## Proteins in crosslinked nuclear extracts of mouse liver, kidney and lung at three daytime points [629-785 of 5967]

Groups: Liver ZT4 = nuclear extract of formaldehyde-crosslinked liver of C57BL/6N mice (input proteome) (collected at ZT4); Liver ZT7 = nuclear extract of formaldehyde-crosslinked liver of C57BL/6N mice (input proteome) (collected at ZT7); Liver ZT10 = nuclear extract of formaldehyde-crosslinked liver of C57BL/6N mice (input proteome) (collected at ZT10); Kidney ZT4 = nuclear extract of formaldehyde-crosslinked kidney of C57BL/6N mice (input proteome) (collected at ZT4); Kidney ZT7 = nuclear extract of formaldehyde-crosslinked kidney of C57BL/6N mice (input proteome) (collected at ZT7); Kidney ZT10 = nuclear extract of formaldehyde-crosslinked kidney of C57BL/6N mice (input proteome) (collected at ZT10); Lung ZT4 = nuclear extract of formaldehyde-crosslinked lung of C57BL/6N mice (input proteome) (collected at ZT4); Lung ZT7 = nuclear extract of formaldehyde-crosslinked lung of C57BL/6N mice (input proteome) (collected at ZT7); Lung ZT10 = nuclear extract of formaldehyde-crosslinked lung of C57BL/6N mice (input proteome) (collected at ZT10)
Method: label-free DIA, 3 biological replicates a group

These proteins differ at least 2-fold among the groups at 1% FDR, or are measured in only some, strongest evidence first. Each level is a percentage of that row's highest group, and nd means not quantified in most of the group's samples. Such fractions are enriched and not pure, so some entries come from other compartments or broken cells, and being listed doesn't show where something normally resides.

| gene name | accession | protein | Liver ZT4 | Liver ZT7 | Liver ZT10 | Kidney ZT4 | Kidney ZT7 | Kidney ZT10 | Lung ZT4 | Lung ZT7 | Lung ZT10 |
| --- | --- | --- | --- | --- | --- | --- | --- | --- | --- | --- | --- |
| Bcat2 | O35855 | Branched-chain-amino-acid aminotransferase, mitochondrial | nd | nd | 6 | 46 | 54 | 100 | 24 | 39 | 22 |
| Homer3 | Q99JP6 | Homer protein homolog 3 | 8 | 10 | 9 | 26 | 18 | 12 | 96 | 100 | 100 |
| Hscb | Q8K3A0 | Iron-sulfur cluster co-chaperone protein HscB | 8 | 7 | 7 | 100 | 68 | 48 | 14 | 14 | 10 |
| Igfbp7 | Q61581 | Insulin-like growth factor-binding protein 7 | 10 | 7 | 10 | 82 | 80 | 42 | 91 | 100 | 83 |
| Mylk | Q6PDN3 | Myosin light chain kinase, smooth muscle | 11 | 13 | 14 | 26 | 41 | 23 | 78 | 72 | 100 |
| Hdlbp | Q8VDJ3 | Vigilin | 88 | 100 | 73 | 18 | 23 | 18 | 13 | 12 | 15 |
| Actn1 | Q7TPR4 | Alpha-actinin-1 | 17 | 19 | 15 | 20 | 23 | 17 | 82 | 91 | 100 |
| Utrn | E9Q6R7 | Utrophin | 27 | 29 | 18 | 20 | 19 | 11 | 73 | 71 | 100 |
| Hdac7 | Q8C2B3 | Histone deacetylase 7 | nd | nd | 8 | 13 | 18 | 17 | 100 | 85 | 86 |
| Stx7 | O70439 | Syntaxin-7 | 10 | 9 | 7 | 86 | 58 | 61 | 100 | 98 | 91 |
| Gale | Q8R059 | UDP-glucose 4-epimerase | 70 | 68 | 100 | 12 | 9 | 28 | 16 | 22 | 13 |
| Ppp1r9a | H3BJD6 | Isoform of Q7TN74, Protein phosphatase 1, regulatory subunit 9A | 6 | 12 | nd | 40 | 35 | 26 | 82 | 84 | 100 |
| Mpp7 | Q8BVD5 | MAGUK p55 subfamily member 7 | 13 | 22 | 8 | 98 | 100 | 71 | 96 | 97 | 88 |
| Phkg2 | Q9DB30 | Phosphorylase b kinase gamma catalytic chain, liver/testis isoform | 60 | 89 | 100 | 8 | 5 | 7 | 10 | 10 | 7 |
| Mrps14 | Q9CR88 | Small ribosomal subunit protein uS14m | 38 | 22 | 23 | 100 | 37 | 40 | 7 | 5 | 5 |
| Acox3 | Q9EPL9 | Peroxisomal acyl-coenzyme A oxidase 3 | 4 | 6 | 8 | 46 | 100 | 65 | 4 | 5 | 4 |
| Clic5 | Q8BXK9 | Chloride intracellular channel protein 5 | nd | nd | 2 | 6 | 5 | 5 | 100 | 89 | 90 |
| Klc2 | O88448 | Kinesin light chain 2 | 13 | 19 | 14 | 99 | 100 | 98 | 52 | 55 | 52 |
| Kank2 | Q8BX02 | KN motif and ankyrin repeat domain-containing protein 2 | 23 | 20 | 20 | 13 | 16 | 12 | 76 | 69 | 100 |
| Macf1 | Q9QXZ0 | Microtubule-actin cross-linking factor 1, isoforms 1/2/3/4 | 18 | 18 | 13 | 19 | 22 | 18 | 69 | 76 | 100 |
| Fhl3 | Q9R059 | Four and a half LIM domains protein 3 | 6 | 9 | 11 | 89 | 100 | 36 | 47 | 28 | 29 |
| Elane | Q3UP87 | Neutrophil elastase | nd | 14 | 3 | nd | nd | nd | 73 | 100 | 45 |
| Sec24a | Q3U2P1 | Protein transport protein Sec24A | 59 | 58 | 100 | 14 | 17 | 21 | 9 | 7 | 9 |
| Tnfaip8 | Q921Z5 | Tumor necrosis factor alpha-induced protein 8 | 4 | 5 | nd | 100 | 70 | 77 | 12 | 19 | 7 |
| Lgals1 | P16045 | Galectin-1 | 7 | 6 | 8 | 64 | 50 | 22 | 96 | 100 | 42 |
| Plin1 | Q8CGN5 | Perilipin-1 | nd | nd | 5 | 100 | 68 | 39 | 57 | 29 | 32 |
| Keg1 | Q9DCY0 | Glycine N-acyltransferase-like protein Keg1 | 11 | 13 | 18 | 79 | 97 | 100 | nd | nd | nd |
| Dhcr7 | O88455 | 7-dehydrocholesterol reductase | 47 | 63 | 100 | 2 | 3 | 7 | 8 | 8 | 8 |
| Akap1 | O08715 | A-kinase anchor protein 1, mitochondrial | 100 | 60 | 82 | 26 | 36 | 26 | 11 | 11 | 13 |
| Comt | O88587 | Catechol O-methyltransferase | 51 | 65 | 100 | 26 | 24 | 21 | 12 | 15 | 10 |
| Lypla1 | P97823 | Acyl-protein thioesterase 1 | 67 | 48 | 63 | 100 | 97 | 57 | 13 | 16 | 8 |
| Prelp | Q9JK53 | Prolargin | 10 | 7 | 7 | 31 | 19 | 7 | 89 | 99 | 100 |
| Rpgr | Q9R0X5 | X-linked retinitis pigmentosa GTPase regulator | 15 | 2 | 9 | 48 | 66 | 34 | 82 | 50 | 100 |
| Pycard | Q9EPB4 | Apoptosis-associated speck-like protein containing a CARD | nd | 5 | 12 | 71 | 53 | 38 | 100 | 94 | 40 |
| Sfxn1 | Q99JR1 | Sideroflexin-1 | 48 | 44 | 43 | 70 | 100 | 81 | 11 | 11 | 10 |
| Arhgef15 | Q5FWH6 | Rho guanine nucleotide exchange factor 15 | 13 | 14 | 14 | 8 | 11 | 13 | 85 | 74 | 100 |
| Myo1b | P46735 | Unconventional myosin-Ib | 15 | 28 | 25 | 4 | 4 | 7 | 80 | 71 | 100 |
| Clybl | Q8R4N0 | Citramalyl-CoA lyase, mitochondrial | 53 | 15 | 71 | 84 | 89 | 100 | 15 | 14 | 9 |
| Pdxk | Q8K183 | Pyridoxal kinase | 18 | 12 | 24 | 34 | 23 | 100 | 10 | 11 | 8 |
| Cluh | Q5SW19 | Clustered mitochondria protein homolog | 67 | 98 | 100 | 29 | 40 | 53 | 5 | 4 | 6 |
| Ca5a | P23589 | Carbonic anhydrase 5A, mitochondrial | 80 | 46 | 100 | 13 | 4 | 14 | nd | nd | nd |
| Ywhah | P68510 | 14-3-3 protein eta | 10 | 12 | 15 | 18 | 19 | 22 | 65 | 100 | 73 |
| Sod3 | O09164 | Extracellular superoxide dismutase [Cu-Zn] | 7 | 7 | 4 | 33 | 33 | 20 | 93 | 100 | 51 |
| Pip4k2c | Q91XU3 | Phosphatidylinositol 5-phosphate 4-kinase type-2 gamma | 12 | 14 | 13 | 100 | 78 | 100 | 36 | 33 | 24 |
| Rap1b | Q99JI6 | Ras-related protein Rap-1b | 12 | 5 | 16 | 13 | 13 | 19 | 67 | 100 | 67 |
| Nudt6 | Q8CH40 | Nucleoside diphosphate-linked moiety X motif 6 | 37 | 43 | 28 | 100 | 53 | 64 | 7 | 6 | 5 |
| Tmem43 | Q9DBS1 | Transmembrane protein 43 | 10 | 11 | 10 | 22 | 14 | 20 | 95 | 96 | 100 |
| Retsat | Q64FW2 | All-trans-retinol 13,14-reductase | 63 | 82 | 71 | 36 | 44 | 100 | 6 | 5 | 8 |
| Ears2 | Q9CXJ1 | Nondiscriminating glutamyl-tRNA synthetase EARS2, mitochondrial | 78 | 66 | 91 | 72 | 69 | 100 | 14 | 16 | 12 |
| Aspn | Q99MQ4 | Asporin | nd | nd | 5 | 24 | 11 | 12 | 100 | 43 | 77 |
| Pex5 | O09012 | Peroxisomal targeting signal 1 receptor | 96 | 84 | 100 | 31 | 36 | 26 | 11 | 13 | 15 |
| Stxbp1 | O08599 | Syntaxin-binding protein 1 | 12 | 14 | 13 | 23 | 23 | 28 | 94 | 100 | 92 |
| Qsox1 | Q8BND5 | Sulfhydryl oxidase 1 | 9 | 17 | 22 | 29 | 21 | 21 | 85 | 100 | 63 |
| Vat1 | Q62465 | Synaptic vesicle membrane protein VAT-1 homolog | 6 | 8 | 12 | 8 | 9 | 17 | 76 | 100 | 77 |
| Cdh13 | Q9WTR5 | Cadherin-13 | 3 | 14 | 6 | 12 | 8 | 2 | 100 | 97 | 60 |
| Lonp2 | Q9DBN5 | Lon protease homolog 2, peroxisomal | 73 | 100 | 72 | 25 | 32 | 40 | 8 | 6 | 8 |
| Relb | Q04863 | Transcription factor RelB | 10 | 9 | 5 | 35 | 44 | 29 | 66 | 68 | 100 |
| Ccdc141 | E9Q8Q6 | Coiled-coil domain-containing protein 141 | 10 | 12 | 16 | 17 | 16 | 21 | 75 | 74 | 100 |
| Gm2a | Q60648 | Ganglioside GM2 activator | 9 | 7 | 8 | 100 | 80 | 44 | 7 | 7 | 5 |
| Spon1 | Q8VCC9 | Spondin-1 | nd | nd | nd | 14 | 8 | 9 | 89 | 99 | 100 |
| Ank3 | G5E8K5 | Ankyrin-3 | 13 | 12 | 12 | 79 | 88 | 100 | 36 | 38 | 45 |
| Atp6v0d1 | P51863 | V-type proton ATPase subunit d 1 | 8 | 13 | 14 | 49 | 54 | 100 | 21 | 25 | 18 |
| Eogt | Q8BYW9 | EGF domain-specific O-linked N-acetylglucosamine transferase | nd | 6 | 8 | 20 | 16 | 45 | 85 | 100 | 62 |
| Pltp | P55065 | Phospholipid transfer protein | 12 | nd | 20 | 14 | 7 | 7 | 94 | 97 | 100 |
| Mpc2 | Q9D023 | Mitochondrial pyruvate carrier 2 | 44 | 100 | 69 | 51 | 94 | 79 | 6 | 7 | 7 |
| Lyve1 | Q8BHC0 | Lymphatic vessel endothelial hyaluronic acid receptor 1 | 3 | 4 | 6 | nd | 6 | nd | 98 | 100 | 81 |
| Cfap45 | Q9D9U9 | Cilia- and flagella-associated protein 45 | nd | 6 | nd | 26 | 36 | 13 | 91 | 69 | 100 |
| Pigr | O70570 | Polymeric immunoglobulin receptor | 100 | 82 | 81 | 11 | 6 | nd | nd | 7 | nd |
| Des | P31001 | Desmin | 12 | 11 | 8 | 22 | 23 | 6 | 99 | 53 | 100 |
| Dhtkd1 | A2ATU0 | 2-oxoadipate dehydrogenase complex component E1 | 67 | 20 | 100 | 31 | 17 | 48 | 2 | 2 | nd |
| Cdh2 | P15116 | Cadherin-2 | 99 | 100 | 58 | 43 | 34 | 11 | 7 | 7 | 7 |
| Myadm | O35682 | Myeloid-associated differentiation marker | nd | 3 | nd | 6 | 5 | 11 | 97 | 100 | 77 |
| Crip2 | Q9DCT8 | Cysteine-rich protein 2 | 11 | 12 | 11 | 16 | 12 | 8 | 99 | 98 | 100 |
| Sar1b | Q9CQC9 | Small COPII coat GTPase SAR1B | 73 | 84 | 100 | 36 | 32 | 28 | 16 | 16 | 11 |
| Rdh7 | O88451 | Retinol dehydrogenase 7 | 55 | 29 | 100 | 2 | 2 | 9 | nd | nd | nd |
| Plxna4 | Q80UG2 | Plexin-A4 | 14 | 20 | 14 | 6 | 9 | 12 | 62 | 83 | 100 |
| Lrrc59 | Q922Q8 | Leucine-rich repeat-containing protein 59 | 75 | 100 | 52 | 16 | 15 | 9 | 11 | 12 | 15 |
| Cd9 | P40240 | CD9 antigen | nd | nd | nd | 8 | 7 | 10 | 47 | 100 | 57 |
| Rhog | P84096 | Rho-related GTP-binding protein RhoG | 17 | 15 | 15 | 17 | 16 | 13 | 96 | 100 | 88 |
| Cyp51a1 | Q8K0C4 | Lanosterol 14-alpha demethylase | 42 | 35 | 84 | 25 | 24 | 100 | 4 | 3 | 4 |
| S100g | P97816 | Protein S100-G | nd | nd | nd | 100 | 76 | 31 | 3 | nd | nd |
| Serpina3k | P07759 | Serine protease inhibitor A3K | 7 | 11 | 10 | 31 | 23 | 7 | 49 | 100 | 29 |
| Actb | P60710 | Actin, cytoplasmic 1 | 15 | 16 | 15 | 29 | 28 | 26 | 88 | 100 | 69 |
| Cxadr | P97792 | Coxsackievirus and adenovirus receptor homolog | 24 | 31 | 15 | 15 | 10 | 5 | 100 | 91 | 75 |
| Slc4a2 | P13808 | Anion exchange protein 2 | 15 | 19 | 12 | 35 | 26 | 45 | 84 | 69 | 100 |
| Fn3k | Q9ER35 | Fructosamine-3-kinase | 41 | 40 | 61 | 100 | 77 | 58 | 15 | 12 | 15 |
| Gng5 | Q80SZ7 | Guanine nucleotide-binding protein G(I)/G(S)/G(O) subunit gamma-5 | 17 | 10 | 17 | 15 | 10 | 7 | 91 | 100 | 63 |
| Ehd1 | Q9WVK4 | EH domain-containing protein 1 | 12 | 14 | 12 | 44 | 35 | 33 | 87 | 100 | 96 |
| Skap2 | Q3UND0 | Src kinase-associated phosphoprotein 2 | 17 | 23 | 11 | 9 | 5 | 8 | 72 | 100 | 82 |
| Selenoo | Q9DBC0 | Protein adenylyltransferase SelO, mitochondrial | 68 | 41 | 100 | 21 | 20 | 31 | 13 | 11 | 10 |
| Nck2 | O55033 | Cytoplasmic protein NCK2 | 12 | 11 | 7 | 33 | 36 | 22 | 83 | 88 | 100 |
| Camk2d | Q6PHZ2 | Calcium/calmodulin-dependent protein kinase type II subunit delta | 15 | 17 | 17 | 36 | 41 | 31 | 95 | 96 | 100 |
| Pdlim7 | Q3TJD7 | PDZ and LIM domain protein 7 | 10 | 14 | 10 | 38 | 41 | 25 | 80 | 69 | 100 |
| Mccc2 | Q3ULD5 | Methylcrotonoyl-CoA carboxylase beta chain, mitochondrial | 42 | 31 | 64 | 46 | 50 | 100 | 10 | 11 | 8 |
| Rufy3 | Q9D394 | Protein RUFY3 | 28 | 29 | 32 | 61 | 100 | 50 | 10 | 9 | 10 |
| Pecam1 | Q08481 | Platelet endothelial cell adhesion molecule | 2 | 3 | 2 | 12 | 7 | 7 | 85 | 100 | 91 |
| Endod1 | Q8C522 | Endonuclease domain-containing 1 protein | 8 | 7 | 7 | 13 | 14 | 19 | 84 | 100 | 96 |
| Lgmn | O89017 | Legumain | 27 | 25 | 24 | 100 | 57 | 73 | 10 | 17 | 6 |
| Etfa | Q99LC5 | Electron transfer flavoprotein subunit alpha, mitochondrial | 86 | 30 | 100 | 86 | 65 | 67 | 19 | 20 | 13 |
| Epb42 | P49222 | Protein 4.2 | nd | 10 | 11 | 7 | 13 | 12 | 100 | 98 | 85 |
| Acad12 | D3Z7X0 | Acyl-Coenzyme A dehydrogenase family, member 12 | 20 | 16 | 27 | 99 | 79 | 100 | 16 | 17 | 12 |
| Mlx | O08609 | Max-like protein X | 75 | 100 | 82 | 34 | 34 | 24 | 9 | 7 | nd |
| Ly6c1 | P0CW02 | Lymphocyte antigen 6C1 | nd | nd | nd | 17 | 11 | 5 | 100 | 80 | 55 |
| Ca1 | P13634 | Carbonic anhydrase 1 | 5 | 5 | 4 | 100 | 48 | 14 | 53 | 88 | 68 |
| Hadhb | Q99JY0 | Trifunctional enzyme subunit beta, mitochondrial | 100 | 52 | 90 | 39 | 29 | 53 | 18 | 19 | 16 |
| Ppic | P30412 | Peptidyl-prolyl cis-trans isomerase C | 5 | nd | nd | 69 | 32 | 31 | 90 | 100 | 50 |
| Tmod2 | Q9JKK7 | Tropomodulin-2 | nd | nd | nd | 9 | 3 | nd | 100 | 99 | 93 |
| Cmtm6 | Q9CZ69 | CKLF-like MARVEL transmembrane domain-containing protein 6 | 7 | 15 | 9 | 14 | 25 | 20 | 50 | 100 | 54 |
| Gnai2 | P08752 | Guanine nucleotide-binding protein G(i) subunit alpha-2 | 8 | 8 | 13 | 16 | 14 | 33 | 87 | 100 | 85 |
| Sntb1 | Q99L88 | Beta-1-syntrophin | 82 | 100 | 99 | 17 | 13 | 12 | 56 | 62 | 78 |
| Myzap | Q3UIJ9 | Myocardial zonula adherens protein | nd | 5 | nd | 5 | 6 | nd | 69 | 61 | 100 |
| Vasp | P70460 | Vasodilator-stimulated phosphoprotein | 13 | 12 | 10 | 42 | 40 | 19 | 94 | 100 | 100 |
| Ralb | Q9JIW9 | Ras-related protein Ral-B | 13 | 9 | 15 | 48 | 24 | 51 | 62 | 100 | 73 |
| Rmdn3 | Q3UJU9 | Regulator of microtubule dynamics protein 3 | 100 | 64 | 84 | 31 | 29 | 32 | 14 | 15 | 15 |
| Sarg | Q8BI29 | Specifically androgen-regulated gene protein | nd | nd | nd | 16 | 13 | 9 | 98 | 100 | 94 |
| Samhd1 | Q60710 | Deoxynucleoside triphosphate triphosphohydrolase SAMHD1 | 19 | 20 | 27 | 11 | 11 | 25 | 90 | 96 | 100 |
| Mrps12 | O35680 | Small ribosomal subunit protein uS12m | 46 | 43 | 49 | 100 | 46 | 70 | 11 | 12 | 13 |
| Ctsa | P16675 | Lysosomal protective protein | 45 | 29 | 48 | 100 | 76 | 89 | 15 | 20 | 11 |
| Rrbp1 | Q99PL5 | Ribosome-binding protein 1 | 100 | 93 | 71 | 18 | 21 | 12 | 15 | 14 | 19 |
| Plekha6 | Q7TQG1 | Pleckstrin homology domain-containing family A member 6 | 54 | 41 | 36 | 62 | 100 | 43 | 11 | 10 | 15 |
| Sgcb | P82349 | Beta-sarcoglycan | nd | nd | 5 | nd | 5 | nd | 100 | 50 | 65 |
| Rab27b | Q99P58 | Ras-related protein Rab-27B | nd | nd | nd | 10 | 5 | 9 | 57 | 100 | 75 |
| Gng11 | P61953 | Guanine nucleotide-binding protein G(I)/G(S)/G(O) subunit gamma-11 | nd | 7 | 7 | 16 | 13 | 5 | 99 | 100 | 88 |
| Nes | Q6P5H2 | Nestin | 7 | 9 | 7 | 37 | 37 | 12 | 80 | 76 | 100 |
| Adk | P55264 | Adenosine kinase | 44 | 27 | 100 | 7 | 7 | 10 | 13 | 32 | 12 |
| Dnph1 | Q80VJ3 | 5-hydroxymethyl-dUMP N-hydrolase | 14 | 18 | 25 | 99 | 100 | 35 | 9 | 14 | 5 |
| Prph | P15331 | Peripherin | 53 | 100 | 26 | 8 | 6 | 3 | 13 | 5 | 11 |
| Rsu1 | Q01730 | Ras suppressor protein 1 | 11 | 14 | 12 | 44 | 33 | 16 | 93 | 100 | 83 |
| Itga1 | Q3V3R4 | Integrin alpha-1 | 10 | 14 | 10 | 30 | 25 | 11 | 70 | 100 | 66 |
| Anxa11 | P97384 | Annexin A11 | 18 | 10 | 24 | 42 | 31 | 51 | 78 | 100 | 72 |
| Otud7b | B2RUR8 | OTU domain-containing protein 7B | 12 | 18 | 17 | 19 | 21 | 24 | 90 | 100 | 88 |
| Grap2 | O89100 | GRB2-related adaptor protein 2 | nd | nd | 9 | 13 | 11 | 4 | 100 | 86 | 88 |
| Cgn | P59242 | Cingulin | 75 | 75 | 43 | 16 | 20 | 13 | 76 | 58 | 100 |
| Scrn1 | Q9CZC8 | Secernin-1 | nd | nd | nd | 8 | 7 | 10 | 55 | 100 | 43 |
| Thy1 | P01831 | Thy-1 membrane glycoprotein | nd | nd | 4 | 16 | 7 | 3 | 100 | 58 | 41 |
| Ndufb6 | Q3UIU2 | NADH dehydrogenase [ubiquinone] 1 beta subcomplex subunit 6 | 20 | 8 | 34 | 100 | 45 | 63 | 14 | 15 | 9 |
| Adamtsl4 | Q80T21 | ADAMTS-like protein 4 | 10 | 8 | 6 | 69 | 38 | 28 | 89 | 84 | 100 |
| Capn2 | O08529 | Calpain-2 catalytic subunit | 7 | 6 | 14 | 17 | 22 | 29 | 87 | 100 | 80 |
| Pck2 | Q8BH04 | Phosphoenolpyruvate carboxykinase [GTP], mitochondrial | 15 | 14 | 14 | 39 | 55 | 70 | 68 | 100 | 80 |
| Aldh1a2 | Q62148 | Retinal dehydrogenase 2 | 67 | nd | 100 | nd | nd | 4 | 16 | 24 | 11 |
| Hint2 | Q9D0S9 | Adenosine 5'-monophosphoramidase HINT2 | 71 | 41 | 54 | 100 | 91 | 57 | 10 | 12 | 9 |
| Cyb5r3 | Q9DCN2 | NADH-cytochrome b5 reductase 3 | 62 | 42 | 100 | 13 | 11 | 12 | 41 | 66 | 47 |
| Thop1 | Q8C1A5 | Thimet oligopeptidase | 8 | 14 | 23 | 24 | 35 | 48 | 77 | 100 | 49 |
| Adam17 | Q9Z0F8 | Disintegrin and metalloproteinase domain-containing protein 17 | 12 | 12 | 11 | 40 | 28 | 24 | 91 | 100 | 93 |
| Dbi | P31786 | Acyl-CoA-binding protein | 65 | 26 | 100 | 55 | 61 | 14 | 15 | 14 | 6 |
| Epb41l4b | Q9JMC8 | Band 4.1-like protein 4B | 13 | 28 | 23 | 9 | 10 | 20 | 74 | 69 | 100 |
| Pals2 | Q9JLB0 | Protein PALS2 | 89 | 84 | 76 | 100 | 99 | 86 | 16 | 17 | 15 |
| Bnip2 | O54940 | BCL2/adenovirus E1B 19 kDa protein-interacting protein 2 | nd | 13 | 12 | 14 | 13 | 22 | 84 | 100 | 91 |
| Slc25a22 | Q9D6M3 | Mitochondrial glutamate carrier 1 | 69 | 100 | 99 | 8 | 10 | 16 | 5 | 6 | 5 |
| Pald1 | P70261 | Paladin | 14 | 19 | 21 | 7 | 9 | 13 | 83 | 88 | 100 |
| Rpusd3 | Q14AI6 | Mitochondrial mRNA pseudouridine synthase Rpusd3 | 82 | 100 | 73 | 75 | 75 | 51 | 7 | 12 | 15 |
| Mia2 | Q91ZV0 | Melanoma inhibitory activity protein 2 | 100 | 69 | 75 | 36 | 41 | 26 | 16 | 14 | 19 |
| Rab8b | P61028 | Ras-related protein Rab-8B | 6 | 7 | 8 | 11 | 15 | 27 | 75 | 100 | 85 |
| Add1 | Q9QYC0 | Alpha-adducin | 15 | 14 | 14 | 58 | 82 | 63 | 81 | 83 | 100 |
| Mfap4 | Q9D1H9 | Microfibril-associated glycoprotein 4 | nd | nd | nd | 3 | nd | nd | 67 | 100 | 56 |
| Cyb5r1 | Q9DB73 | NADH-cytochrome b5 reductase 1 | 12 | 8 | 14 | 39 | 30 | 55 | 77 | 100 | 60 |
| Ndufa13 | Q9ERS2 | NADH dehydrogenase [ubiquinone] 1 alpha subcomplex subunit 13 | 33 | 8 | 32 | 100 | 46 | 91 | 16 | 16 | 10 |